== Metabolites in human melanoma xenograft tumours from mice on control or ketogenic diets ==

Tumours grown from four human melanoma cell lines (A375, WM3000, WM3311, WM47) in immunocompromised mice were collected after the mice had been fed a control diet or one of two ketogenic diets. The ketogenic diets were based on long-chain triglycerides, either alone or supplemented with the medium-chain triglycerides C8 and C10. Tumour homogenates were analysed with a targeted kit for amino acids, amines, bile acids, fatty acids and related small molecules.

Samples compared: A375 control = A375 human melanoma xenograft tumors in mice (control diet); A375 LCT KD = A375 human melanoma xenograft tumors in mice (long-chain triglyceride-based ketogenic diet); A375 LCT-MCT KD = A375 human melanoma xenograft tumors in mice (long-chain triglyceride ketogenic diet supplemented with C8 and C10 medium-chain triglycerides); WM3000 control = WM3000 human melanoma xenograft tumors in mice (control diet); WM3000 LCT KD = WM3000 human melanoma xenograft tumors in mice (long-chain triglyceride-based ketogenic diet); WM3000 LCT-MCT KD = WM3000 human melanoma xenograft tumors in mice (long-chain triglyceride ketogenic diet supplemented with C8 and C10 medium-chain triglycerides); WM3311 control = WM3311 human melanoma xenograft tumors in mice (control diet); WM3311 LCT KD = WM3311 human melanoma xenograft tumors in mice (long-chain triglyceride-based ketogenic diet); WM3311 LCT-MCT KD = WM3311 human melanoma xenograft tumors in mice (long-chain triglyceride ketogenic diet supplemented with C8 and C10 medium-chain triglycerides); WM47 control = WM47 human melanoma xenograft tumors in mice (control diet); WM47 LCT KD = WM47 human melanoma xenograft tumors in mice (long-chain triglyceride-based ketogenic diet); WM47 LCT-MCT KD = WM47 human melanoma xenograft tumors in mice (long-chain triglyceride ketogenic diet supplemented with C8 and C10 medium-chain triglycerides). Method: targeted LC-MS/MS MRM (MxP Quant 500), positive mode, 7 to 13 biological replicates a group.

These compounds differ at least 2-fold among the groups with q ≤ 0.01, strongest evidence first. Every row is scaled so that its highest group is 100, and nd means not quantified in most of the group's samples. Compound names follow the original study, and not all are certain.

Metabolite	A375 control	A375 LCT KD	A375 LCT-MCT KD	WM3000 control	WM3000 LCT KD	WM3000 LCT-MCT KD	WM3311 control	WM3311 LCT KD	WM3311 LCT-MCT KD	WM47 control	WM47 LCT KD	WM47 LCT-MCT KD
Betaine	25	81	58	10	73	39	26	100	74	3	50	28
5-Aminopentanoic acid	61	58	53	8	15	17	15	12	6	74	100	69
Aspartic acid	11	8	7	47	44	39	76	95	100	21	26	23
Tauromuricholic acid	12	45	99	<1	2	4	1	8	3	2	100	11
Taurocholic acid	5	22	46	<1	2	4	1	8	5	2	100	12
Creatinine	23	24	25	15	12	13	37	36	43	78	89	100
Putrescine	16	13	13	15	10	10	14	11	14	92	100	81
beta-Alanine	32	30	27	20	21	19	19	18	18	71	100	92
Taurodeoxycholic acid	3	3	8	3	7	8	9	37	35	17	100	35
FA 20:2	27	100	58	17	10	7	46	48	64	44	41	46
1-Methylhistidine	28	100	95	17	39	33	36	76	72	25	56	41
GABA	30	26	28	26	28	29	31	29	31	96	100	86
Serine	24	26	22	61	64	61	38	52	52	79	100	86
Methionine sulfoxide	29	36	23	56	56	49	100	76	94	39	48	42
Glutamine	37	29	27	98	97	100	57	61	73	30	41	41
Homocysteine	69	100	77	44	39	49	27	26	44	26	15	41
Sarcosine	72	66	54	100	64	67	87	84	80	24	30	27
FA 21:1	41	100	50	33	16	21	64	53	89	68	49	80
Proline betaine	32	36	36	64	67	68	35	37	49	56	100	79
Valine	67	45	37	45	30	29	100	57	64	67	55	48
Linoleic acid	48	100	76	23	32	27	23	29	57	50	48	69
Spermine	6	4	3	6	6	7	6	5	5	10	100	15
Citrulline	49	79	73	43	53	57	63	98	100	31	55	54
Tryptophan	100	70	68	62	35	39	91	78	94	72	63	62
3-Methylhistidine	37	100	79	30	39	36	46	85	76	48	88	68
Arginine	26	27	21	62	45	51	60	64	70	61	100	75
Alanine	44	37	33	82	47	52	99	84	100	39	41	41
SDMA	75	100	95	34	42	45	43	62	68	69	82	78
DHA	46	100	65	24	45	36	19	32	51	70	54	78
Homoarginine	62	46	42	100	57	54	59	33	34	64	27	36
Phenylalanine	74	71	61	50	35	36	77	70	100	72	76	71
Histamine	21	57	28	18	7	19	55	49	68	72	96	100
trans-4-Hydroxyproline	74	100	98	87	91	93	52	81	82	32	45	37
Hypoxanthine	100	76	96	62	43	32	35	46	75	55	77	62
Threonine	59	44	35	100	53	48	84	55	58	40	33	32
p-Cresol sulfate	59	100	81	46	11	27	48	17	27	80	42	58
Ornithine	100	81	83	35	50	30	48	53	73	68	52	64
2-Aminobutyric acid	45	64	43	66	77	100	81	90	84	37	37	44
Eicosatrienoic acid	45	100	53	41	25	16	18	9	45	52	22	22
Glycine	52	44	47	57	48	45	87	100	96	61	86	70
Xanthine	69	75	93	54	43	41	36	57	100	80	98	87
Anserine	10	16	10	41	31	50	32	12	26	13	60	100
Dimethylarginine	93	99	90	57	50	50	59	63	79	89	94	100
2-Aminoadipic acid	64	52	42	100	65	60	79	41	37	80	60	53
Phenylacetylglycine	18	29	47	6	15	7	9	14	32	43	27	100
Glutamic acid	79	63	67	100	91	90	98	88	99	48	73	64
Tyrosine	66	64	50	55	44	46	96	75	100	62	67	65
Isoleucine	90	67	46	74	51	53	100	82	78	90	88	72
Serotonin	62	48	46	42	25	30	42	30	42	100	60	49
Arachidonic acid	51	78	64	41	53	42	28	55	84	76	69	100
Succinic acid	37	57	37	88	84	100	80	80	47	41	68	31
Asparagine	59	57	44	87	80	78	69	84	100	61	63	68
Lactic acid	60	50	46	83	56	63	100	84	84	91	93	78
cis-Aconitic acid	34	22	20	39	36	53	30	67	48	60	94	100
Oleic acid	68	100	72	67	48	48	71	60	100	90	79	96
Cystine	46	32	59	35	30	39	17	18	100	61	33	65
3-Hydroxyglutaric acid	61	48	35	98	78	79	79	67	74	79	100	82
Indoxyl sulfate	68	96	86	30	44	46	42	82	100	44	45	95

Betaine is higher on both ketogenic diets than on the control diet in every tumour line. Putrescine, beta-alanine, GABA and creatinine are much higher in WM47 tumours whatever the diet, which points to differences between cell lines. Xenografts also contain mouse stroma and blood, so some metabolites, such as the taurine-conjugated bile acids, probably come from the host.